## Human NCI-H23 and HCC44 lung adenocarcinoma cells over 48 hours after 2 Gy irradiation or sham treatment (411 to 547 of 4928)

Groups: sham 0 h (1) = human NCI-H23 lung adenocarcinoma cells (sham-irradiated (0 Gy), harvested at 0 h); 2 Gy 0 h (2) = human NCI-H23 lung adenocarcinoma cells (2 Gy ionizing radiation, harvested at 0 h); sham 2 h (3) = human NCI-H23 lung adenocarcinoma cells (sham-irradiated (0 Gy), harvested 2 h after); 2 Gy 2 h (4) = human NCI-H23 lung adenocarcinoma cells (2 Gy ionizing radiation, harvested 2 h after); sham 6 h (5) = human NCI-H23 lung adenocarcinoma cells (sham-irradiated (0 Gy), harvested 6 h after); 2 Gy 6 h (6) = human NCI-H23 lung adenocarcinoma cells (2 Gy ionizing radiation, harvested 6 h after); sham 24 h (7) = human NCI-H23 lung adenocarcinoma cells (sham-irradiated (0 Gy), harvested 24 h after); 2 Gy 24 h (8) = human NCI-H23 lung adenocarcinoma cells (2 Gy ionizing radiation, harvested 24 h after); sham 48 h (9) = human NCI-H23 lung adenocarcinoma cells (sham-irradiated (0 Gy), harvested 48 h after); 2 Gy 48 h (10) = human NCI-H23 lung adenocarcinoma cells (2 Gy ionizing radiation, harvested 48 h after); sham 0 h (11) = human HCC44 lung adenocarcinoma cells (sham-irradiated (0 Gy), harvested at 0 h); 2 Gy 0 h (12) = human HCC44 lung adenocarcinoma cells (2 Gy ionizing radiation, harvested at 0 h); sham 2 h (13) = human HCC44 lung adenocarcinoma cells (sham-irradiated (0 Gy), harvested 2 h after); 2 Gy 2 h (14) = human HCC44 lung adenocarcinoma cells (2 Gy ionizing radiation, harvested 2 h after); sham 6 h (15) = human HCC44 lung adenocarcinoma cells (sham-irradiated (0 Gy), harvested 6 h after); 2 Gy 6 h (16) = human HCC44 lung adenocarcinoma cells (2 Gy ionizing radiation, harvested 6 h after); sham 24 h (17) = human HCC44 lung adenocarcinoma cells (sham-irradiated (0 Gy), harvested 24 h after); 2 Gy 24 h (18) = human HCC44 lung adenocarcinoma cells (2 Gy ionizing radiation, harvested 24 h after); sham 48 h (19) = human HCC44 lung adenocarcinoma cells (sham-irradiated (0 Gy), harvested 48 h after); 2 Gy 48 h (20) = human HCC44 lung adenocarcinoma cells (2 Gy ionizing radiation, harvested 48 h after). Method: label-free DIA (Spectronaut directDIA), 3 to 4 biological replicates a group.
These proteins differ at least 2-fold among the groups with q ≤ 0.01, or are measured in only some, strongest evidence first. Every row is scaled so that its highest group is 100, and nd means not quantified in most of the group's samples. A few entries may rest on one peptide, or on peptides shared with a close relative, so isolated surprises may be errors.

| Gene | sham 0 h (1) | 2 Gy 0 h (2) | sham 2 h (3) | 2 Gy 2 h (4) | sham 6 h (5) | 2 Gy 6 h (6) | sham 24 h (7) | 2 Gy 24 h (8) | sham 48 h (9) | 2 Gy 48 h (10) | sham 0 h (11) | 2 Gy 0 h (12) | sham 2 h (13) | 2 Gy 2 h (14) | sham 6 h (15) | 2 Gy 6 h (16) | sham 24 h (17) | 2 Gy 24 h (18) | sham 48 h (19) | 2 Gy 48 h (20) |
| --- | --- | --- | --- | --- | --- | --- | --- | --- | --- | --- | --- | --- | --- | --- | --- | --- | --- | --- | --- | --- |
| DNLZ | 97 | 100 | 87 | 65 | 85 | 81 | 73 | 51 | 53 | 64 | 11 | 11 | 9 | 13 | 11 | 11 | 11 | 9 | 13 | 10 |
| NMI | 19 | 18 | 25 | 26 | 22 | 24 | 26 | 28 | 23 | 29 | 63 | 64 | 55 | 59 | 82 | 74 | 91 | 68 | 100 | 82 |
| SFXN3 | 26 | 27 | 17 | 23 | 26 | 21 | 16 | 19 | 16 | 17 | 100 | 98 | 85 | 81 | 82 | 92 | 75 | 81 | 68 | 84 |
| TGFBR2 | 20 | 21 | 23 | 19 | 17 | 23 | 20 | 17 | 11 | 43 | 70 | 75 | 68 | 66 | 65 | 74 | 93 | 90 | 94 | 100 |
| SPRY1 | 81 | 97 | 94 | 76 | 73 | 83 | 100 | 85 | 93 | 89 | 8 | nd | 10 | 12 | 13 | 13 | 17 | 11 | 35 | 29 |
| SLC25A29 | 31 | 29 | 24 | 28 | 32 | 26 | 24 | 23 | 18 | 15 | 100 | 97 | 81 | 83 | 83 | 90 | 80 | 96 | 86 | 95 |
| DPYSL2 | 68 | 68 | 80 | 81 | 79 | 84 | 84 | 92 | 96 | 100 | 21 | 21 | 19 | 18 | 19 | 17 | 24 | 18 | 22 | 16 |
| LIAT1 | 73 | 78 | 100 | 85 | 74 | 94 | 80 | 71 | 61 | 92 | nd | nd | nd | nd | nd | nd | nd | nd | 6 | nd |
| SART3 | 52 | 48 | 79 | 75 | 70 | 78 | 92 | 92 | 100 | 97 | 13 | 13 | 24 | 20 | 17 | 17 | 21 | 14 | 17 | 14 |
| ARL6IP5 | 22 | 26 | 23 | 20 | 21 | 21 | 21 | 19 | 23 | 23 | 85 | 80 | 72 | 80 | 82 | 77 | 80 | 76 | 100 | 90 |
| PMVK | 71 | 69 | 71 | 86 | 78 | 87 | 92 | 100 | 95 | 83 | 17 | 22 | 18 | 16 | 18 | 19 | 21 | 17 | 17 | 16 |
| PDE6D | 71 | 69 | 72 | 80 | 79 | 80 | 93 | 94 | 100 | 88 | 18 | 7 | 13 | 15 | 12 | 9 | 18 | 11 | 13 | 14 |
| TXNDC16 | nd | 19 | 10 | 31 | 13 | 14 | 15 | 15 | 17 | 14 | 71 | 66 | 65 | 71 | 64 | 77 | 71 | 77 | 90 | 100 |
| HS6ST2 | 22 | 22 | 14 | 19 | 22 | 15 | 12 | 16 | 14 | 17 | 82 | 73 | 70 | 70 | 75 | 87 | 77 | 78 | 100 | 96 |
| NIF3L1 | 71 | 72 | 71 | 73 | 69 | 81 | 78 | 87 | 100 | 85 | 21 | 20 | 23 | 22 | 20 | 23 | 27 | 23 | 24 | 27 |
| SMARCB1 | 100 | 98 | 72 | 64 | 86 | 78 | 82 | 86 | 78 | 66 | 33 | 30 | 22 | 23 | 29 | 21 | 19 | 30 | 16 | 19 |
| RRM2B | 50 | 47 | 71 | 61 | 54 | 78 | 74 | 87 | 93 | 100 | 7 | nd | 8 | 4 | 7 | 8 | 8 | 6 | 6 | nd |
| NAB1 | 96 | 95 | 98 | 96 | 100 | 100 | 99 | 96 | 88 | 99 | 22 | 14 | 38 | 40 | 31 | 34 | 21 | 25 | 43 | 30 |
| CBR3 | 13 | 10 | 15 | 15 | 12 | 15 | 14 | 20 | 18 | 24 | 74 | 67 | 69 | 51 | 80 | 68 | 100 | 66 | 89 | 54 |
| MYO1E | 13 | 13 | 17 | 18 | 13 | 15 | 15 | 16 | 15 | 16 | 51 | 67 | 100 | 55 | 72 | 75 | 73 | 70 | 51 | 66 |
| CD55 | 17 | 20 | 15 | 16 | 17 | 16 | 16 | 17 | 22 | 20 | 83 | 98 | 64 | 70 | 89 | 83 | 74 | 93 | 96 | 100 |
| BARGIN | 67 | 79 | 78 | 73 | 76 | 86 | 80 | 83 | 83 | 100 | 17 | 15 | 21 | 22 | 20 | 19 | 19 | 18 | 28 | 24 |
| TMT1B | 100 | 90 | 67 | 81 | 83 | 83 | 81 | 83 | 78 | 82 | 18 | 17 | 24 | 25 | 16 | 17 | 15 | 21 | 21 | 26 |
| ERC1 | 78 | 81 | 96 | 78 | 77 | 88 | 87 | 89 | 91 | 100 | 21 | 19 | 25 | 21 | 23 | 23 | 21 | 20 | 22 | 22 |
| GGT3P | 7 | 7 | nd | 29 | nd | nd | 6 | 7 | 7 | 9 | 83 | 79 | 64 | 81 | 87 | 77 | 64 | 67 | 100 | 74 |
| RIT1 | 14 | 14 | 10 | 20 | 19 | 16 | 16 | 27 | 23 | 24 | 78 | 100 | 62 | 87 | 84 | 86 | 65 | 90 | 72 | 83 |
| LNPEP | 27 | 30 | 25 | 26 | 26 | 25 | 24 | 21 | 20 | 23 | 92 | 100 | 74 | 79 | 83 | 80 | 83 | 85 | 97 | 82 |
| DHPS | 41 | 40 | 60 | 52 | 44 | 61 | 70 | 79 | 100 | 92 | 15 | 16 | 17 | 12 | 17 | 16 | 21 | 13 | 20 | 11 |
| PRRC2B | 36 | 38 | 45 | 40 | 34 | 34 | 33 | 25 | 23 | 25 | 92 | 91 | 89 | 88 | 100 | 97 | 81 | 76 | 76 | 65 |
| ALDOC | 12 | 12 | 13 | 15 | 12 | 13 | 11 | 11 | 13 | 14 | 30 | 35 | 30 | 33 | 43 | 38 | 42 | 46 | 100 | 70 |
| TANK | 44 | 54 | 65 | 51 | 46 | 59 | 62 | 65 | 81 | 100 | 28 | 2 | 22 | 23 | 21 | 17 | 24 | 25 | 29 | 16 |
| GFUS | 61 | 58 | 84 | 85 | 72 | 88 | 90 | 100 | 93 | 91 | 17 | 14 | 15 | 16 | 18 | 15 | 24 | 15 | 18 | 15 |
| PTPRK | 19 | 20 | 15 | 18 | 20 | 19 | 21 | 24 | 31 | 27 | 90 | 92 | 80 | 77 | 79 | 83 | 71 | 79 | 89 | 100 |
| CDK5 | 68 | 69 | 77 | 84 | 80 | 83 | 85 | 100 | 89 | 92 | 18 | 20 | 19 | 19 | 18 | 18 | 19 | 20 | 21 | 21 |
| LDHB | 55 | 57 | 75 | 74 | 66 | 76 | 77 | 89 | 89 | 100 | 17 | 15 | 16 | 15 | 15 | 16 | 25 | 16 | 22 | 17 |
| ADIPOR2 | 40 | 51 | 39 | 38 | 54 | 67 | 100 | 93 | 69 | 99 | 10 | 15 | 18 | 18 | 12 | 13 | 24 | 25 | 16 | 15 |
| CHSY1 | 22 | 20 | 14 | 22 | 22 | 17 | 15 | 19 | 19 | 17 | 100 | 96 | 83 | 74 | 82 | 91 | 57 | 65 | 60 | 76 |
| SEPTIN9 | 27 | 27 | 24 | 24 | 25 | 22 | 23 | 24 | 26 | 26 | 95 | 98 | 90 | 88 | 96 | 95 | 84 | 100 | 96 | 98 |
| RRBP1 | 23 | 24 | 23 | 24 | 24 | 23 | 22 | 22 | 20 | 20 | 100 | 96 | 84 | 81 | 81 | 86 | 68 | 81 | 76 | 82 |
| MTSS1 | 5 | 7 | 4 | 40 | 11 | 8 | 3 | nd | 11 | nd | 55 | 100 | 60 | 87 | 77 | 89 | 60 | 61 | 94 | 44 |
| CBARP | 63 | 75 | 56 | 54 | 61 | 59 | 68 | 72 | 97 | 100 | 15 | 11 | 15 | nd | 12 | 14 | 16 | 14 | 20 | 22 |
| HMGA2 | 100 | 63 | 70 | 32 | 46 | 48 | 40 | 28 | 26 | 19 | 17 | 19 | 20 | 20 | 23 | 19 | 7 | 11 | 4 | 4 |
| CIAO1 | 69 | 67 | 84 | 94 | 71 | 100 | 89 | 97 | 79 | 77 | 23 | 12 | 20 | 19 | 18 | 15 | 23 | 15 | 23 | 16 |
| RRM2 | 77 | 75 | 85 | 89 | 83 | 100 | 83 | 86 | 58 | 59 | 37 | 39 | 37 | 40 | 34 | 43 | 25 | 26 | 18 | 16 |
| SMARCC2 | 100 | 100 | 94 | 65 | 82 | 93 | 99 | 96 | 92 | 89 | 26 | 27 | 17 | 21 | 24 | 20 | 20 | 29 | 25 | 23 |
| EPS8 | 19 | 26 | 15 | 23 | 20 | 15 | 19 | 19 | 23 | 19 | 90 | 85 | 89 | 82 | 77 | 77 | 86 | 94 | 90 | 100 |
| STAT1 | 59 | 55 | 76 | 76 | 69 | 81 | 83 | 93 | 100 | 95 | 14 | 12 | 26 | 19 | 20 | 19 | 29 | 19 | 24 | 22 |
| CIP2A | 61 | 56 | 75 | 76 | 60 | 79 | 89 | 100 | 90 | 99 | 15 | 18 | 18 | 14 | 17 | 17 | 24 | 17 | 18 | 17 |
| NAPRT | 38 | 39 | 53 | 55 | 46 | 48 | 62 | 71 | 85 | 100 | nd | nd | nd | 18 | 4 | nd | 4 | nd | 5 | 4 |
| DNAJC21 | 74 | 61 | 92 | 82 | 73 | 79 | 91 | 99 | 79 | 100 | 10 | 13 | 25 | 22 | 16 | 15 | 18 | 11 | 12 | 11 |
| GPC1 | 30 | 30 | 29 | 25 | 28 | 26 | 27 | 24 | 21 | 19 | 90 | 95 | 77 | 81 | 87 | 89 | 79 | 100 | 84 | 78 |
| FOXJ2 | 80 | 88 | 100 | 62 | 71 | 87 | 89 | 71 | 96 | 89 | 13 | nd | 12 | 17 | 12 | 13 | 13 | 12 | 16 | 15 |
| FAM107B | 16 | 16 | 17 | 20 | 12 | 20 | 21 | 19 | 21 | 25 | 51 | 59 | 58 | 60 | 73 | 62 | 78 | 49 | 100 | 77 |
| ECHDC1 | 89 | 100 | 82 | 87 | 93 | 90 | 80 | 86 | 84 | 85 | 22 | 24 | 23 | 27 | 22 | 22 | 21 | 23 | 21 | 20 |
| ZCRB1 | 100 | 66 | 79 | 57 | 75 | 65 | 70 | 63 | 67 | 60 | 17 | 15 | 16 | 18 | 21 | 17 | 22 | 24 | 23 | 24 |
| PPP6R3 | 54 | 52 | 78 | 74 | 61 | 80 | 85 | 98 | 95 | 100 | 16 | 14 | 18 | 14 | 16 | 18 | 24 | 16 | 20 | 13 |
| FITM2 | 92 | 90 | 70 | 78 | 100 | 81 | 75 | 79 | 85 | 78 | 18 | 22 | 25 | 31 | 21 | 28 | 25 | 25 | 25 | 25 |
| TRIP13 | 17 | 16 | 22 | 26 | 18 | 24 | 23 | 27 | 29 | 28 | 78 | 89 | 71 | 57 | 74 | 78 | 100 | 69 | 83 | 69 |
| AMPD2 | 64 | 64 | 78 | 75 | 71 | 78 | 79 | 89 | 100 | 94 | 22 | 25 | 20 | 20 | 21 | 21 | 25 | 20 | 19 | 17 |
| GUF1 | 31 | 31 | 23 | 29 | 27 | 22 | 21 | 25 | 20 | 21 | 100 | 97 | 88 | 88 | 86 | 92 | 76 | 93 | 83 | 100 |
| DAP | 5 | 6 | 6 | 5 | 3 | 6 | 9 | 11 | 19 | 11 | 63 | 58 | 59 | 49 | 49 | 56 | 91 | 88 | 100 | 82 |
| NFKB2 | 67 | 66 | 80 | 81 | 73 | 85 | 82 | 95 | 100 | 90 | 20 | 20 | 29 | 25 | 24 | 25 | 22 | 19 | 24 | 24 |
| FBN1 | 9 | 16 | 23 | 21 | 13 | 20 | 11 | 19 | 6 | 48 | 89 | 100 | 87 | 68 | 83 | 97 | 58 | 81 | 49 | 52 |
| DUSP12 | 87 | 87 | 86 | 100 | 94 | 97 | 89 | 92 | 89 | 93 | 26 | 25 | 30 | 33 | 27 | 30 | 24 | 27 | 23 | 28 |
| QPCTL | 20 | 19 | 16 | 18 | 20 | 15 | 17 | 20 | 37 | 26 | 80 | 82 | 77 | 75 | 64 | 72 | 71 | 77 | 77 | 100 |
| EPDR1 | 14 | 13 | 16 | 14 | 12 | 13 | 14 | 13 | 16 | 22 | 71 | 96 | 52 | 54 | 71 | 62 | 58 | 67 | 100 | 74 |
| TPM1 | 68 | 80 | 100 | 74 | 73 | 95 | 88 | 78 | 77 | 70 | 13 | 15 | 12 | 16 | 16 | 12 | 25 | 14 | 27 | 17 |
| CRIM1 | 31 | 32 | 27 | 27 | 24 | 30 | 24 | 24 | 18 | 17 | 48 | 52 | 43 | 41 | 60 | 62 | 70 | 75 | 100 | 92 |
| SHC1 | 69 | 66 | 72 | 79 | 70 | 77 | 78 | 82 | 100 | 83 | 21 | 23 | 24 | 22 | 22 | 21 | 25 | 24 | 20 | 25 |
| GRHPR | 90 | 92 | 86 | 89 | 93 | 93 | 92 | 97 | 100 | 100 | 23 | 23 | 22 | 24 | 22 | 22 | 26 | 22 | 31 | 31 |
| KIF2C | 84 | 83 | 82 | 86 | 87 | 93 | 80 | 100 | 77 | 85 | 36 | 38 | 42 | 41 | 39 | 46 | 32 | 37 | 24 | 23 |
| NDUFS6 | 25 | 26 | 19 | 19 | 20 | 15 | 18 | 17 | 13 | 14 | 67 | 71 | 53 | 56 | 69 | 64 | 70 | 80 | 100 | 86 |
| CCDC85C | 11 | 12 | 10 | 11 | 9 | 15 | 15 | 15 | 17 | 15 | 62 | 83 | 73 | 72 | 74 | 69 | 82 | 82 | 100 | 82 |
| IDS | 22 | 31 | 27 | 29 | 25 | 26 | 21 | 19 | 16 | 20 | 68 | 75 | 52 | 62 | 71 | 71 | 74 | 75 | 100 | 79 |
| FGF2 | 36 | 32 | 34 | 38 | 37 | 34 | 29 | 28 | 27 | 23 | 99 | 94 | 92 | 100 | 98 | 95 | 91 | 93 | 89 | 89 |
| CLIP1 | 56 | 62 | 83 | 68 | 59 | 85 | 73 | 74 | 85 | 100 | 13 | 16 | 15 | 16 | 17 | 15 | 22 | 13 | 20 | 12 |
| KIF1A | 67 | 63 | 69 | 76 | 66 | 76 | 75 | 87 | 100 | 79 | 23 | 19 | 24 | 23 | 23 | 23 | 22 | 21 | 18 | 19 |
| PPOX | 71 | 72 | 53 | 53 | 65 | 64 | 63 | 69 | 100 | 71 | 20 | 18 | 17 | 20 | 17 | 18 | 19 | 20 | 25 | 27 |
| CLIC4 | 21 | 22 | 25 | 24 | 19 | 24 | 26 | 30 | 37 | 38 | 61 | 63 | 69 | 71 | 85 | 83 | 82 | 83 | 99 | 100 |
| TIMP2 | 13 | 18 | 15 | 19 | 13 | 22 | 9 | 11 | 16 | 10 | 68 | 100 | 86 | 58 | 70 | 68 | 65 | 63 | 52 | 61 |
| IVD | 29 | 28 | 22 | 22 | 25 | 22 | 19 | 20 | 21 | 19 | 70 | 72 | 67 | 71 | 66 | 65 | 75 | 77 | 94 | 100 |
| PAFAH2 | 100 | 94 | 70 | 82 | 92 | 83 | 67 | 74 | 71 | 56 | 26 | 19 | 23 | 26 | 19 | 18 | 23 | 23 | 23 | 23 |
| DTNA | 22 | 21 | 14 | 21 | 20 | 21 | 18 | 20 | 24 | 19 | 100 | 98 | 77 | 85 | 82 | 83 | 74 | 80 | 84 | 96 |
| CTNNB1 | 95 | 96 | 76 | 77 | 100 | 93 | 91 | 92 | 99 | 77 | 23 | 22 | 19 | 21 | 20 | 21 | 22 | 25 | 27 | 30 |
| GRK2 | 65 | 72 | 59 | 69 | 78 | 71 | 80 | 90 | 100 | 90 | 20 | 18 | 23 | 20 | 21 | 21 | 25 | 20 | 25 | 26 |
| PROSER1 | 18 | 25 | 23 | 22 | 21 | 18 | 19 | 19 | 15 | 16 | 53 | 34 | 74 | 65 | 71 | 78 | 75 | 56 | 100 | 83 |
| CA2 | 51 | 55 | 77 | 87 | 64 | 80 | 69 | 84 | 76 | 100 | 23 | nd | 5 | nd | 10 | 5 | 13 | 15 | 8 | 9 |
| ASAP2 | 21 | 20 | 24 | 28 | 21 | 23 | 21 | 24 | 27 | 27 | 64 | 71 | 83 | 81 | 83 | 90 | 92 | 91 | 100 | 97 |
| SARS1 | 81 | 87 | 67 | 75 | 78 | 83 | 72 | 82 | 100 | 90 | 37 | 32 | 18 | 25 | 24 | 24 | 21 | 19 | 18 | 20 |
| CLPTM1 | 44 | 44 | 39 | 38 | 44 | 37 | 31 | 30 | 24 | 21 | 96 | 83 | 90 | 86 | 88 | 100 | 78 | 88 | 72 | 83 |
| OSGEPL1 | 100 | 96 | 65 | 69 | 83 | 82 | 78 | 83 | 90 | 83 | 20 | 20 | 19 | 23 | 19 | 19 | 21 | 21 | 26 | 29 |
| TRIM14 | 20 | 29 | 24 | 25 | 25 | 18 | 22 | 20 | 21 | 16 | 100 | 87 | 86 | 85 | 80 | 87 | 76 | 94 | 71 | 98 |
| NHSL3 | 17 | 22 | 16 | 20 | 20 | 23 | 35 | 27 | 29 | 29 | 63 | 62 | 54 | 52 | 68 | 63 | 72 | 73 | 100 | 85 |
| CORO1A | 87 | 88 | 68 | 70 | 74 | 72 | 90 | 100 | 82 | 96 | 36 | 31 | 24 | 27 | 35 | 18 | 13 | 22 | 16 | 14 |
| RAB3D | 91 | 100 | 71 | 63 | 71 | 78 | 73 | 79 | 95 | 87 | 21 | 13 | 13 | 20 | 17 | 15 | 16 | 25 | 6 | 18 |
| NPC1 | 21 | 26 | 21 | 18 | 21 | 19 | 21 | 21 | 21 | 23 | 76 | 83 | 62 | 71 | 80 | 74 | 79 | 80 | 100 | 86 |
| GSDME | 14 | 11 | 12 | 16 | 12 | 9 | 16 | 18 | 20 | 25 | 67 | 66 | 73 | 49 | 68 | 88 | 100 | 73 | 87 | 78 |
| ABCC3 | 26 | 29 | 20 | 24 | 26 | 23 | 22 | 24 | 28 | 22 | 62 | 67 | 56 | 60 | 58 | 60 | 67 | 65 | 84 | 100 |
| JUP | 23 | 24 | 16 | 19 | 22 | 20 | 21 | 22 | 22 | 21 | 81 | 76 | 62 | 62 | 67 | 65 | 77 | 88 | 86 | 100 |
| DAGLB | 28 | 31 | 25 | 26 | 25 | 26 | 26 | 26 | 26 | 30 | 94 | 91 | 74 | 73 | 74 | 77 | 85 | 85 | 92 | 100 |
| PPAT | 57 | 59 | 74 | 75 | 64 | 80 | 82 | 94 | 100 | 98 | 15 | 14 | 16 | 16 | 14 | 16 | 28 | 19 | 27 | 22 |
| PYCR1 | 86 | 91 | 69 | 62 | 77 | 74 | 74 | 79 | 100 | 83 | 24 | 23 | 19 | 23 | 20 | 21 | 20 | 24 | 33 | 30 |
| CTSB | 24 | 28 | 20 | 19 | 21 | 20 | 18 | 20 | 29 | 22 | 98 | 100 | 82 | 77 | 89 | 90 | 89 | 91 | 92 | 96 |
| STIL | 68 | 69 | 67 | 78 | 76 | 98 | 84 | 100 | 64 | 66 | 22 | 16 | 23 | 21 | 20 | 27 | 21 | 19 | 16 | 21 |
| RECK | 19 | 43 | 18 | 38 | 22 | 28 | 36 | 45 | 42 | 43 | 2 | <1 | nd | 39 | 7 | 8 | 100 | nd | nd | 7 |
| ABHD12 | 25 | 27 | 22 | 22 | 26 | 22 | 23 | 23 | 31 | 26 | 91 | 86 | 84 | 80 | 80 | 87 | 81 | 92 | 93 | 100 |
| DOCK9 | 27 | 28 | 21 | 27 | 27 | 18 | 23 | 25 | 36 | 27 | 96 | 92 | 88 | 83 | 87 | 100 | 77 | 93 | 78 | 88 |
| EPB41 | 18 | 21 | 17 | 17 | 19 | 19 | 24 | 24 | 32 | 26 | 52 | 55 | 46 | 54 | 51 | 56 | 66 | 77 | 98 | 100 |
| PNPLA2 | 89 | 79 | 100 | 100 | 83 | 89 | 73 | 90 | 96 | 80 | 26 | 17 | 25 | 28 | 18 | 21 | 18 | 17 | 25 | 32 |
| PACSIN2 | 19 | 23 | 22 | 21 | 22 | 21 | 26 | 22 | 23 | 23 | 48 | 62 | 53 | 53 | 59 | 52 | 76 | 75 | 100 | 77 |
| LAP3 | 100 | 100 | 76 | 85 | 95 | 82 | 81 | 87 | 91 | 82 | 28 | 27 | 26 | 26 | 25 | 26 | 28 | 26 | 29 | 32 |
| SERPINE1 | 13 | nd | nd | nd | nd | nd | nd | nd | nd | nd | 91 | 95 | 82 | 100 | 99 | 83 | 17 | 30 | 9 | 15 |
| VASN | 16 | 16 | 12 | 19 | 19 | 19 | 18 | 19 | 22 | 20 | 42 | 41 | 41 | 51 | 50 | 54 | 63 | 60 | 100 | 78 |
| SARM1 | 61 | 56 | 50 | 63 | 60 | 55 | 55 | 65 | 60 | 70 | nd | 100 | 7 | 11 | 2 | nd | nd | nd | nd | nd |
| MMS19 | 62 | 59 | 75 | 74 | 63 | 82 | 81 | 94 | 100 | 94 | 20 | 18 | 24 | 22 | 21 | 24 | 31 | 20 | 26 | 22 |
| RABGAP1L | 47 | 41 | 48 | 57 | 48 | 55 | 69 | 75 | 86 | 100 | 17 | 14 | 18 | 15 | 18 | 12 | 25 | 15 | 21 | 14 |
| BRD9 | 18 | 16 | 17 | 20 | 17 | 16 | 18 | 17 | 15 | 14 | 65 | 65 | 100 | 94 | 81 | 87 | 68 | 72 | 64 | 49 |
| CCNA2 | 69 | 75 | 82 | 74 | 90 | 95 | 77 | 100 | 52 | 59 | 27 | 21 | 32 | 37 | 25 | 46 | 23 | 30 | 22 | 21 |
| WBP11 | 73 | 69 | 100 | 66 | 68 | 80 | 77 | 63 | 50 | 60 | 20 | 21 | 18 | 22 | 20 | 19 | 22 | 24 | 25 | 18 |
| GCFC2 | 50 | 49 | 82 | 64 | 58 | 75 | 74 | 82 | 83 | 100 | 15 | 14 | 20 | 22 | 21 | 19 | 26 | 18 | 20 | 17 |
| L1CAM | 83 | 100 | 81 | 71 | 86 | 80 | 94 | 87 | 92 | 82 | 19 | 18 | 16 | 19 | 18 | 17 | 15 | 16 | 19 | 16 |
| MYO6 | 62 | 57 | 77 | 70 | 57 | 71 | 95 | 100 | 97 | 96 | 21 | 12 | 12 | 22 | 7 | 12 | 14 | 15 | 13 | 19 |
| ELP3 | 55 | 60 | 73 | 85 | 71 | 85 | 83 | 100 | 93 | 92 | 18 | 18 | 21 | 16 | 15 | 17 | 27 | 15 | 21 | 15 |
| ANXA5 | 55 | 63 | 89 | 77 | 70 | 85 | 85 | 89 | 94 | 100 | 20 | 17 | 16 | 17 | 19 | 18 | 27 | 15 | 18 | 12 |
| FAM234A | 15 | 16 | 13 | 15 | 14 | 13 | 17 | 18 | 22 | 20 | 50 | 55 | 44 | 48 | 54 | 52 | 69 | 68 | 100 | 86 |
| ATP11A | 97 | 100 | 73 | 79 | 96 | 87 | 80 | 88 | 99 | 82 | 25 | 25 | 23 | 26 | 21 | 25 | 22 | 23 | 23 | 27 |
| TACC3 | 57 | 62 | 76 | 66 | 57 | 100 | 81 | 93 | 58 | 85 | 15 | 13 | 16 | 18 | 13 | 20 | 19 | 19 | 18 | 15 |
| SLC2A1 | 25 | 29 | 20 | 24 | 29 | 23 | 23 | 23 | 24 | 23 | 99 | 100 | 87 | 91 | 89 | 91 | 86 | 89 | 80 | 78 |
| GPRIN1 | 79 | 87 | 78 | 63 | 83 | 80 | 95 | 90 | 100 | 87 | 16 | 15 | 11 | 16 | 18 | 18 | 18 | 23 | 28 | 24 |
| EEA1 | 22 | 26 | 24 | 21 | 22 | 22 | 21 | 19 | 23 | 30 | 72 | 86 | 64 | 73 | 81 | 82 | 80 | 74 | 100 | 73 |
| LRRC8D | 34 | 36 | 29 | 32 | 35 | 31 | 27 | 27 | 21 | 25 | 84 | 88 | 80 | 80 | 80 | 83 | 82 | 100 | 82 | 94 |
| PITHD1 | 43 | 51 | 81 | 49 | 48 | 70 | 70 | 77 | 84 | 100 | 6 | nd | 13 | 8 | 14 | 14 | 13 | 7 | 13 | 14 |
| KIAA1671 | 16 | 21 | 14 | 15 | 19 | 16 | 22 | 17 | 23 | 17 | 100 | 86 | 72 | 74 | 85 | 75 | 50 | 74 | 51 | 52 |
| PLSCR1 | 17 | 20 | 21 | 28 | 25 | 19 | 18 | 19 | 18 | 25 | 77 | 96 | 73 | 73 | 76 | 65 | 62 | 73 | 100 | 72 |
| PBK | 57 | 61 | 75 | 76 | 66 | 81 | 88 | 100 | 94 | 89 | 21 | 19 | 17 | 17 | 18 | 19 | 26 | 20 | 17 | 14 |
| GK | 26 | 25 | 18 | 23 | 20 | 20 | 17 | 18 | 21 | 16 | 91 | 100 | 94 | 94 | 86 | 90 | 66 | 88 | 64 | 84 |
| NCEH1 | 32 | 31 | 26 | 29 | 29 | 26 | 21 | 22 | 23 | 23 | 100 | 98 | 82 | 85 | 83 | 88 | 64 | 78 | 57 | 64 |